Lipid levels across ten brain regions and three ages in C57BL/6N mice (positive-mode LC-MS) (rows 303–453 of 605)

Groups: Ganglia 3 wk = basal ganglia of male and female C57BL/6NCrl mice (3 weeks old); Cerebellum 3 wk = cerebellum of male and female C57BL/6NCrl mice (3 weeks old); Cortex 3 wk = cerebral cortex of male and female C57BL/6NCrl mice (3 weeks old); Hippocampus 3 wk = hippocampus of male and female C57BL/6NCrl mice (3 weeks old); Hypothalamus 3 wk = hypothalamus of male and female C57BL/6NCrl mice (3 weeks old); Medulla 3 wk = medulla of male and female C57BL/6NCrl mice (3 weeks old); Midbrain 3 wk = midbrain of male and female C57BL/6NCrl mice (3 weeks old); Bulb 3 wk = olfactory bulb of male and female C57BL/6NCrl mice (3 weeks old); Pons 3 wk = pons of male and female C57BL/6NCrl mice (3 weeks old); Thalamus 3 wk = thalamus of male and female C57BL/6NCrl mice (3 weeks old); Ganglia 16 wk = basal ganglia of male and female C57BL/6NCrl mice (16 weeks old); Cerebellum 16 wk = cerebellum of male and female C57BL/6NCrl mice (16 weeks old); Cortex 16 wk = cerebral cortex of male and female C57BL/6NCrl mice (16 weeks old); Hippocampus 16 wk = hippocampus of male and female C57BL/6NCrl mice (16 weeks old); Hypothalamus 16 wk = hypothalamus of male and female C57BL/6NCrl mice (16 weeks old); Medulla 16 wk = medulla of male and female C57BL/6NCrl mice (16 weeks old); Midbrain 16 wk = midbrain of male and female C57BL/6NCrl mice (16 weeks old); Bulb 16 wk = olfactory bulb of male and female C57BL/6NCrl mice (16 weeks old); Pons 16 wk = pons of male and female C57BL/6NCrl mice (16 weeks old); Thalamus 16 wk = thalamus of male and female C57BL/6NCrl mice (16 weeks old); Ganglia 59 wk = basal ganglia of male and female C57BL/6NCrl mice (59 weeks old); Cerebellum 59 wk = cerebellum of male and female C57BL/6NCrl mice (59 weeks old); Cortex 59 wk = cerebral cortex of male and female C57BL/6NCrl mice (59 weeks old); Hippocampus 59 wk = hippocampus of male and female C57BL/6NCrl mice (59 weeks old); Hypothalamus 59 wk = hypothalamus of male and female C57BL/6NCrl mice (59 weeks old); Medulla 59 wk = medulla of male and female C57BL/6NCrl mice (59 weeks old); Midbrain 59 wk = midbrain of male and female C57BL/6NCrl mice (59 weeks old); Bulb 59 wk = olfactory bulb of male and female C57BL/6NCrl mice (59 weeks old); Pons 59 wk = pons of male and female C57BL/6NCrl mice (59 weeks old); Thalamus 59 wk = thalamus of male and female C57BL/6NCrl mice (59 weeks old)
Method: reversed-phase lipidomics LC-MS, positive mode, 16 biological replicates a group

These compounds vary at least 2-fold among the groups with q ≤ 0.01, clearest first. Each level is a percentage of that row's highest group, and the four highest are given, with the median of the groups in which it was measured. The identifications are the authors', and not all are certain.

LPC 20:0; Medulla 59 wk (100), Pons 16 wk (92), Pons 59 wk (81), Medulla 16 wk (81), median of 30 (25)
DG 16:0_20:4; Medulla 59 wk (100), Pons 59 wk (87), Medulla 16 wk (75), Pons 16 wk (72), median of 30 (18)
PC 41:7; Medulla 59 wk (100), Pons 16 wk (85), Pons 59 wk (81), Medulla 16 wk (72), median of 30 (37)
PC 50:4; Ganglia 3 wk (100), Hypothalamus 3 wk (93), Cortex 3 wk (91), Hippocampus 3 wk (86), median of 30 (57)
DG 16:0_22:4; Medulla 59 wk (100), Pons 59 wk (86), Pons 16 wk (80), Medulla 16 wk (71), median of 30 (26)
PC 35:0; Medulla 59 wk (100), Pons 59 wk (82), Pons 16 wk (71), Medulla 16 wk (65), median of 30 (21)
TG 18:0_18:1_20:1; Pons 3 wk (100), Medulla 3 wk (85), Medulla 59 wk (77), Pons 16 wk (68), median of 30 (37)
DG 32:1; Pons 59 wk (100), Thalamus 59 wk (89), Medulla 59 wk (87), Pons 16 wk (80), median of 30 (32)
PC 44:6; Pons 3 wk (100), Medulla 3 wk (83), Thalamus 3 wk (78), Midbrain 3 wk (54), median of 30 (21)
PE 18:1_20:3; Pons 3 wk (100), Medulla 3 wk (89), Thalamus 3 wk (52), Pons 16 wk (41), median of 30 (17)
CAR 22:4; Ganglia 16 wk (100), Ganglia 3 wk (67), Ganglia 59 wk (57), Midbrain 3 wk (49), median of 30 (18)
PC 56:10; Ganglia 3 wk (100), Hippocampus 3 wk (89), Cortex 3 wk (72), Bulb 3 wk (62), median of 30 (32)
PS 39:6; Bulb 3 wk (100), Bulb 16 wk (97), Bulb 59 wk (77), Cortex 3 wk (67), median of 30 (37)
SM 18:2;O2/20:0; Hypothalamus 16 wk (100), Hypothalamus 59 wk (95), Thalamus 59 wk (76), Hypothalamus 3 wk (76), median of 30 (51)
TG 18:0_18:1_22:4; Hypothalamus 59 wk (100), Hypothalamus 16 wk (76), Hippocampus 59 wk (43), Hypothalamus 3 wk (41), median of 30 (19)
HexCer 18:1;O2/26:5; Medulla 3 wk (100), Pons 3 wk (91), Midbrain 59 wk (86), Hypothalamus 59 wk (84), median of 30 (62)
PC 44:9; Cerebellum 3 wk (100), Bulb 3 wk (93), Cortex 3 wk (81), Pons 3 wk (79), median of 30 (37)
PC O-35:7 or PC P-35:6; Cortex 16 wk (100), Hippocampus 3 wk (93), Hippocampus 16 wk (90), Cortex 3 wk (85), median of 30 (46)
PC 54:5; Cortex 16 wk (100), Hypothalamus 16 wk (94), Ganglia 16 wk (92), Cortex 59 wk (90), median of 30 (55)
PC 56:6; Thalamus 59 wk (100), Medulla 59 wk (85), Cerebellum 59 wk (81), Pons 59 wk (81), median of 30 (44)
PC 37:2; Medulla 59 wk (100), Pons 59 wk (92), Pons 16 wk (90), Pons 3 wk (89), median of 30 (28)
PE P-38:5 or PE O-38:6; Pons 59 wk (100), Medulla 59 wk (98), Midbrain 59 wk (85), Thalamus 59 wk (82), median of 30 (57)
Cer 18:2;O2/20:0; Ganglia 16 wk (100), Ganglia 59 wk (72), Hypothalamus 16 wk (70), Thalamus 59 wk (69), median of 30 (41)
PC O-38:0; Pons 16 wk (100), Medulla 59 wk (91), Pons 3 wk (83), Medulla 16 wk (76), median of 30 (21)
PC 17:1_18:2; Pons 3 wk (100), Medulla 3 wk (99), Thalamus 3 wk (84), Midbrain 3 wk (44), median of 30 (29)
PC 20:4_20:4; Cerebellum 3 wk (100), Cerebellum 16 wk (88), Cerebellum 59 wk (71), Bulb 3 wk (65), median of 30 (33)
PC O-40:4 or PC P-40:3; Pons 3 wk (100), Pons 16 wk (93), Hypothalamus 16 wk (80), Medulla 3 wk (79), median of 30 (46)
PE P-18:1_16:0 or PE O-18:2_16:0; Pons 16 wk (100), Pons 3 wk (98), Medulla 59 wk (94), Medulla 3 wk (86), median of 30 (21)
PE O-40:5 or PE P-40:4; Hypothalamus 59 wk (100), Hypothalamus 16 wk (84), Hypothalamus 3 wk (63), Thalamus 59 wk (59), median of 30 (26)
TG 58:1; Pons 3 wk (100), Medulla 3 wk (92), Medulla 59 wk (72), Pons 16 wk (71), median of 30 (24)
PE O-33:1 or PE P-33:0; Pons 3 wk (100), Medulla 3 wk (88), Thalamus 3 wk (74), Ganglia 3 wk (62), median of 30 (38)
TG 50:4; Bulb 59 wk (100), Bulb 16 wk (62), Bulb 3 wk (55), Cerebellum 59 wk (32), median of 30 (15)
HexCer 18:1;O2/18:1; Thalamus 3 wk (100), Pons 3 wk (100), Medulla 3 wk (98), Midbrain 3 wk (91), median of 30 (37)
HexCer 37:0;O3; Pons 16 wk (100), Pons 3 wk (89), Medulla 59 wk (87), Pons 59 wk (82), median of 30 (33)
Cer 41:1;O2; Pons 3 wk (100), Medulla 3 wk (88), Pons 16 wk (54), Medulla 59 wk (46), median of 30 (26)
SHexCer 18:1;O2/18:0;O; Thalamus 59 wk (100), Thalamus 16 wk (95), Midbrain 59 wk (75), Hypothalamus 59 wk (73), median of 30 (24)
PC O-30:0; Pons 3 wk (100), Medulla 3 wk (89), Thalamus 3 wk (86), Ganglia 3 wk (74), median of 30 (25)
TG 16:0_18:1_22:0; Pons 3 wk (100), Medulla 3 wk (93), Medulla 59 wk (78), Pons 16 wk (72), median of 30 (27)
CAR 12:0; Pons 3 wk (100), Thalamus 16 wk (95), Pons 16 wk (94), Ganglia 16 wk (78), median of 30 (37)
TG 18:1_18:2_24:0; Pons 3 wk (100), Medulla 3 wk (91), Thalamus 3 wk (66), Pons 16 wk (61), median of 30 (24)
CAR 20:0; Medulla 59 wk (100), Pons 3 wk (95), Pons 16 wk (95), Pons 59 wk (92), median of 30 (34)
SM 42:0;O3; Pons 16 wk (100), Medulla 59 wk (87), Pons 59 wk (72), Medulla 16 wk (69), median of 30 (34)
PE O-41:4 or PE P-41:3; Pons 3 wk (100), Pons 16 wk (98), Medulla 3 wk (91), Medulla 59 wk (73), median of 30 (34)
PC 36:5; Cortex 3 wk (100), Hippocampus 3 wk (80), Ganglia 3 wk (77), Cortex 16 wk (67), median of 30 (32)
PC 22:6_22:6; Cerebellum 59 wk (100), Cerebellum 16 wk (98), Pons 3 wk (73), Medulla 16 wk (72), median of 30 (35)
PE P-16:0_24:4 or PE O-16:1_24:4; Pons 59 wk (100), Medulla 59 wk (98), Pons 3 wk (88), Pons 16 wk (84), median of 30 (48)
PC 40:3; Pons 3 wk (100), Medulla 3 wk (77), Thalamus 3 wk (59), Pons 16 wk (53), median of 30 (35)
PE O-37:1 or PE P-37:0; Pons 16 wk (100), Cerebellum 59 wk (99), Thalamus 16 wk (97), Medulla 59 wk (93), median of 30 (62)
PE P-18:0_24:5 or PE O-18:1_24:5; Hypothalamus 3 wk (100), Thalamus 3 wk (81), Hippocampus 3 wk (74), Cortex 3 wk (71), median of 30 (43)
TG 18:1_18:2_22:0; Pons 3 wk (100), Medulla 3 wk (81), Thalamus 3 wk (73), Medulla 59 wk (69), median of 30 (35)
DG 34:2; Cerebellum 3 wk (100), Cerebellum 16 wk (82), Bulb 3 wk (80), Cerebellum 59 wk (67), median of 30 (30)
PC P-32:0 or PC O-32:1; Bulb 16 wk (100), Bulb 59 wk (93), Ganglia 16 wk (67), Hippocampus 16 wk (59), median of 30 (34)
TG 18:0_22:6_22:6; Cerebellum 16 wk (100), Cerebellum 59 wk (92), Midbrain 16 wk (67), Cerebellum 3 wk (64), median of 30 (23)
LPC 20:1; Medulla 59 wk (100), Pons 59 wk (92), Pons 16 wk (90), Medulla 16 wk (76), median of 30 (29)
PC 38:1; Thalamus 3 wk (100), Midbrain 3 wk (98), Cerebellum 16 wk (92), Cerebellum 59 wk (76), median of 30 (41)
PC O-36:0; Pons 16 wk (100), Pons 3 wk (90), Medulla 16 wk (78), Medulla 3 wk (74), median of 30 (34)
PC 16:1_20:4; Bulb 59 wk (100), Bulb 3 wk (98), Bulb 16 wk (92), Cortex 3 wk (52), median of 30 (23)
PC 14:0_16:1; Bulb 3 wk (100), Pons 3 wk (73), Thalamus 3 wk (60), Medulla 3 wk (60), median of 30 (18)
GlcCer 42:1;O2; Pons 16 wk (100), Medulla 59 wk (96), Pons 3 wk (95), Medulla 3 wk (90), median of 30 (43)
Cer 20:1;O2/18:0; Medulla 3 wk (100), Thalamus 3 wk (94), Pons 3 wk (90), Midbrain 3 wk (84), median of 30 (57)
TG 18:0_18:0_22:6; Cerebellum 16 wk (100), Cerebellum 59 wk (74), Cerebellum 3 wk (68), Medulla 3 wk (40), median of 30 (25)
LPC P-16:0 or LPC O-16:1; Medulla 59 wk (100), Pons 16 wk (82), Pons 59 wk (79), Medulla 16 wk (64), median of 30 (21)
PC 18:1_20:1; Pons 3 wk (100), Medulla 3 wk (95), Pons 16 wk (89), Medulla 59 wk (84), median of 30 (29)
CAR 17:0; Medulla 59 wk (100), Pons 59 wk (96), Pons 16 wk (95), Medulla 16 wk (76), median of 30 (39)
PI 36:2; Pons 16 wk (100), Pons 59 wk (86), Medulla 16 wk (85), Pons 3 wk (83), median of 30 (26)
PE 44:12; Cerebellum 16 wk (100), Cerebellum 59 wk (98), Medulla 16 wk (79), Medulla 59 wk (76), median of 30 (33)
TG 16:1_18:2_18:3; Bulb 59 wk (100), Bulb 16 wk (21), Cerebellum 59 wk (13), Medulla 59 wk (9), median of 30 (7)
PC 14:0_20:4; Bulb 3 wk (100), Bulb 16 wk (54), Cortex 3 wk (53), Bulb 59 wk (48), median of 30 (24)
PC 44:7; Pons 16 wk (100), Thalamus 16 wk (88), Medulla 3 wk (85), Pons 3 wk (84), median of 30 (47)
PE P-18:1_20:2 or PE O-18:2_20:2; Pons 3 wk (100), Medulla 3 wk (86), Pons 16 wk (74), Medulla 59 wk (62), median of 30 (43)
PC 41:6; Pons 16 wk (100), Medulla 59 wk (99), Midbrain 16 wk (95), Pons 59 wk (94), median of 30 (52)
PC O-42:6 or PC P-42:5; Medulla 3 wk (100), Pons 3 wk (100), Midbrain 3 wk (78), Thalamus 3 wk (77), median of 30 (32)
PE 17:0_18:1; Medulla 59 wk (100), Pons 59 wk (99), Pons 16 wk (92), Thalamus 59 wk (77), median of 30 (35)
TG 53:1; Medulla 59 wk (100), Pons 3 wk (96), Pons 16 wk (92), Medulla 3 wk (83), median of 30 (41)
PE 36:0; Pons 3 wk (100), Medulla 3 wk (90), Thalamus 3 wk (59), Pons 16 wk (53), median of 30 (31)
TG 18:1_18:2_18:2; Bulb 59 wk (100), Bulb 16 wk (58), Medulla 59 wk (45), Cerebellum 59 wk (42), median of 30 (21)
PC 18:0_18:0; Pons 3 wk (100), Medulla 3 wk (90), Thalamus 3 wk (75), Pons 16 wk (66), median of 30 (31)
LPC O-18:0; Pons 3 wk (100), Medulla 59 wk (92), Pons 16 wk (89), Medulla 3 wk (85), median of 30 (35)
PS 42:4; Pons 3 wk (100), Pons 16 wk (97), Medulla 59 wk (92), Medulla 3 wk (86), median of 30 (36)
Cer 40:1;O2; Pons 3 wk (100), Medulla 3 wk (84), Thalamus 3 wk (36), Midbrain 3 wk (31), median of 30 (19)
Cer 37:1;O2; Ganglia 16 wk (100), Thalamus 3 wk (91), Hypothalamus 16 wk (86), Thalamus 59 wk (86), median of 30 (63)
PS 42:6; Pons 3 wk (100), Medulla 3 wk (74), Pons 16 wk (67), Thalamus 3 wk (64), median of 30 (30)
PI 36:5; Cerebellum 16 wk (100), Bulb 59 wk (78), Bulb 16 wk (77), Cerebellum 59 wk (77), median of 30 (32)
PS 36:3; Cerebellum 16 wk (100), Cerebellum 3 wk (99), Cerebellum 59 wk (80), Medulla 3 wk (71), median of 30 (31)
PC 31:1; Pons 3 wk (100), Thalamus 3 wk (89), Medulla 3 wk (85), Hypothalamus 3 wk (59), median of 30 (24)
LPE 17:0; Medulla 59 wk (100), Pons 59 wk (88), Thalamus 59 wk (77), Medulla 3 wk (64), median of 30 (36)
CAR 14:0; Ganglia 16 wk (100), Thalamus 16 wk (90), Pons 3 wk (87), Ganglia 59 wk (86), median of 30 (47)
PC 37:0; Hippocampus 59 wk (100), Hypothalamus 59 wk (97), Ganglia 16 wk (94), Midbrain 59 wk (91), median of 30 (67)
LPC 22:6; Cerebellum 59 wk (100), Cerebellum 16 wk (72), Cerebellum 3 wk (60), Medulla 59 wk (43), median of 30 (27)
PE 44:11; Medulla 59 wk (100), Medulla 16 wk (91), Medulla 3 wk (87), Cerebellum 59 wk (87), median of 30 (35)
PC 42:7; Cerebellum 16 wk (100), Medulla 59 wk (93), Cerebellum 59 wk (86), Pons 16 wk (82), median of 30 (34)
PC 52:5; Cortex 3 wk (100), Ganglia 3 wk (93), Hypothalamus 3 wk (84), Hippocampus 3 wk (77), median of 30 (42)
TG 18:0_18:1_20:3; Hypothalamus 59 wk (100), Hypothalamus 16 wk (74), Hippocampus 59 wk (52), Hypothalamus 3 wk (45), median of 30 (25)
LPE 18:1; Medulla 59 wk (100), Pons 59 wk (87), Thalamus 59 wk (69), Pons 16 wk (59), median of 30 (31)
PC O-40:9 or PC P-40:8; Hippocampus 3 wk (100), Cerebellum 16 wk (99), Hippocampus 16 wk (96), Cerebellum 3 wk (92), median of 30 (53)
LPC 14:0; Bulb 3 wk (100), Pons 3 wk (87), Medulla 3 wk (80), Thalamus 3 wk (64), median of 30 (36)
DG 18:2_18:2; Bulb 59 wk (100), Bulb 3 wk (85), Cerebellum 16 wk (82), Cerebellum 59 wk (80), median of 30 (30)
TG 16:0_22:5_22:6; Bulb 3 wk (100), Ganglia 3 wk (95), Cortex 3 wk (84), Midbrain 3 wk (72), median of 30 (32)
TG 18:1_22:6_22:6; Cerebellum 16 wk (100), Cerebellum 59 wk (95), Midbrain 16 wk (72), Pons 16 wk (66), median of 30 (38)
CAR 14:1; Thalamus 16 wk (100), Ganglia 16 wk (90), Thalamus 3 wk (79), Hippocampus 59 wk (78), median of 30 (41)
PE 16:0_22:5; Bulb 3 wk (100), Cortex 3 wk (89), Ganglia 3 wk (74), Bulb 16 wk (68), median of 30 (33)
PC 16:1_22:6; Bulb 16 wk (100), Bulb 3 wk (100), Bulb 59 wk (91), Cerebellum 16 wk (57), median of 30 (28)
PC 22:1_20:4; Pons 3 wk (100), Medulla 3 wk (90), Thalamus 3 wk (84), Midbrain 3 wk (72), median of 30 (42)
PC 32:2; Bulb 3 wk (100), Bulb 59 wk (71), Cerebellum 3 wk (67), Bulb 16 wk (64), median of 30 (28)
DG 18:0_22:6; Medulla 59 wk (100), Pons 59 wk (87), Midbrain 59 wk (81), Thalamus 59 wk (77), median of 30 (38)
PC O-40:5 or PC P-40:4; Hypothalamus 3 wk (100), Hippocampus 3 wk (82), Cortex 3 wk (80), Ganglia 3 wk (76), median of 30 (35)
TG 50:3; Bulb 59 wk (100), Bulb 16 wk (60), Cerebellum 59 wk (49), Medulla 59 wk (44), median of 30 (20)
LPC O-18:1; Pons 3 wk (100), Medulla 3 wk (95), Medulla 59 wk (76), Pons 59 wk (71), median of 30 (39)
PC O-34:0; Hypothalamus 16 wk (100), Hypothalamus 3 wk (99), Thalamus 3 wk (87), Pons 3 wk (86), median of 30 (54)
PE 46:10; Midbrain 3 wk (100), Pons 3 wk (97), Medulla 3 wk (93), Cortex 3 wk (84), median of 30 (56)
TG 16:0_18:2_18:2; Bulb 59 wk (100), Bulb 16 wk (50), Medulla 59 wk (41), Cerebellum 59 wk (41), median of 30 (21)
PC 20:0_20:4; Pons 3 wk (100), Medulla 3 wk (90), Thalamus 3 wk (71), Medulla 59 wk (66), median of 30 (32)
PE 18:0_20:3; Pons 3 wk (100), Medulla 3 wk (87), Thalamus 3 wk (69), Midbrain 3 wk (60), median of 30 (29)
PI 38:3; Pons 3 wk (100), Medulla 3 wk (88), Pons 16 wk (85), Pons 59 wk (65), median of 30 (41)
PC 38:3; Pons 3 wk (100), Medulla 3 wk (88), Thalamus 3 wk (61), Midbrain 3 wk (51), median of 30 (31)
PC O-34:1 or PC P-34:0; Pons 3 wk (100), Medulla 3 wk (86), Thalamus 3 wk (78), Hypothalamus 3 wk (61), median of 30 (39)
SM 36:1;O2; Pons 59 wk (100), Pons 16 wk (96), Thalamus 59 wk (87), Medulla 59 wk (84), median of 30 (54)
TG 52:5; Hypothalamus 59 wk (100), Hypothalamus 16 wk (91), Bulb 59 wk (83), Hypothalamus 3 wk (81), median of 30 (45)
TG 58:4; Hypothalamus 16 wk (100), Hypothalamus 59 wk (100), Medulla 3 wk (49), Pons 3 wk (36), median of 30 (11)
TG 18:0_18:1_18:1; Hypothalamus 59 wk (100), Pons 3 wk (80), Medulla 59 wk (79), Hypothalamus 16 wk (76), median of 30 (49)
BMP 20:4_20:4; Cortex 59 wk (100), Bulb 59 wk (86), Cortex 16 wk (77), Cerebellum 59 wk (71), median of 30 (47)
DG 16:0_18:0; Medulla 59 wk (100), Pons 59 wk (91), Pons 16 wk (91), Medulla 16 wk (84), median of 30 (35)
Cer 18:1;O2/16:0; Bulb 3 wk (100), Ganglia 3 wk (90), Bulb 59 wk (79), Ganglia 16 wk (76), median of 30 (43)
PS 18:0_22:4; Hypothalamus 3 wk (100), Hypothalamus 16 wk (91), Hypothalamus 59 wk (81), Midbrain 3 wk (66), median of 30 (53)
PC 18:2_20:4; Bulb 3 wk (100), Cerebellum 3 wk (89), Hippocampus 3 wk (85), Bulb 16 wk (81), median of 30 (42)
TG 18:0_18:1_22:6; Cerebellum 16 wk (100), Cerebellum 59 wk (76), Pons 16 wk (69), Pons 3 wk (66), median of 30 (45)
PC 41:3; Hippocampus 59 wk (100), Bulb 16 wk (93), Bulb 59 wk (91), Hippocampus 16 wk (87), median of 30 (60)
PC P-38:5 or PC O-38:6; Thalamus 59 wk (100), Medulla 59 wk (97), Pons 59 wk (95), Midbrain 59 wk (84), median of 30 (60)
PE P-36:4 or PE O-36:5; Ganglia 3 wk (100), Cortex 3 wk (89), Ganglia 16 wk (87), Thalamus 3 wk (81), median of 30 (49)
PC 16:0_18:3; Bulb 3 wk (100), Cortex 3 wk (80), Bulb 16 wk (68), Hippocampus 3 wk (68), median of 30 (45)
PC 14:0_22:6; Bulb 3 wk (100), Cerebellum 3 wk (72), Bulb 16 wk (61), Bulb 59 wk (55), median of 30 (33)
PE 19:0_18:1; Medulla 59 wk (100), Pons 16 wk (99), Pons 3 wk (97), Pons 59 wk (96), median of 30 (60)
PE 16:1_22:6; Bulb 3 wk (100), Bulb 16 wk (84), Bulb 59 wk (84), Cortex 3 wk (75), median of 30 (44)
Cer 18:1;O2/18:0; Ganglia 3 wk (100), Ganglia 16 wk (93), Hippocampus 59 wk (81), Hippocampus 3 wk (71), median of 30 (37)
PE 41:6; Midbrain 16 wk (100), Midbrain 59 wk (95), Thalamus 59 wk (89), Pons 59 wk (87), median of 30 (53)
PC 60:12; Cerebellum 16 wk (100), Cerebellum 59 wk (87), Midbrain 16 wk (70), Midbrain 59 wk (65), median of 30 (47)
PC 17:0_18:1; Medulla 59 wk (100), Pons 16 wk (93), Pons 59 wk (92), Medulla 16 wk (79), median of 30 (46)
DG 18:1_18:2; Pons 3 wk (100), Medulla 3 wk (87), Medulla 59 wk (77), Pons 16 wk (75), median of 30 (37)
PC 18:0_22:6; Cerebellum 16 wk (100), Cerebellum 59 wk (90), Cerebellum 3 wk (70), Midbrain 16 wk (55), median of 30 (39)
PC 42:6; Bulb 59 wk (100), Bulb 16 wk (95), Cerebellum 16 wk (80), Medulla 3 wk (71), median of 30 (57)
PC 14:0_16:0; Cortex 3 wk (100), Ganglia 3 wk (94), Thalamus 3 wk (94), Pons 3 wk (88), median of 30 (34)
PC 40:4; Medulla 3 wk (100), Thalamus 3 wk (92), Pons 3 wk (90), Midbrain 3 wk (81), median of 30 (39)
PC 35:7; Cerebellum 16 wk (100), Bulb 16 wk (97), Cortex 59 wk (97), Bulb 3 wk (96), median of 30 (78)
PC 32:0; Cortex 59 wk (100), Cortex 16 wk (94), Cortex 3 wk (91), Bulb 16 wk (88), median of 30 (52)
TG 56:0; Pons 3 wk (100), Medulla 59 wk (88), Medulla 3 wk (88), Pons 59 wk (75), median of 30 (40)
SM 42:2;O2; Pons 16 wk (100), Medulla 3 wk (43), Medulla 16 wk (37), Midbrain 16 wk (36), median of 30 (12)
PG 18:2_18:2; Cerebellum 3 wk (100), Cerebellum 16 wk (76), Bulb 3 wk (74), Cerebellum 59 wk (61), median of 30 (40)
LPE O-18:1 or LPE P-18:0; Pons 16 wk (100), Pons 3 wk (95), Medulla 59 wk (87), Medulla 3 wk (80), median of 30 (49)
PS 34:2; Cerebellum 3 wk (100), Cerebellum 16 wk (77), Cerebellum 59 wk (68), Pons 3 wk (67), median of 30 (44)
TG 18:0_18:0_20:4; Cerebellum 16 wk (100), Ganglia 3 wk (97), Hypothalamus 3 wk (97), Cortex 3 wk (93), median of 30 (60)
PC O-36:4 or PC P-36:3; Hypothalamus 3 wk (100), Pons 3 wk (93), Thalamus 3 wk (92), Hippocampus 3 wk (90), median of 30 (59)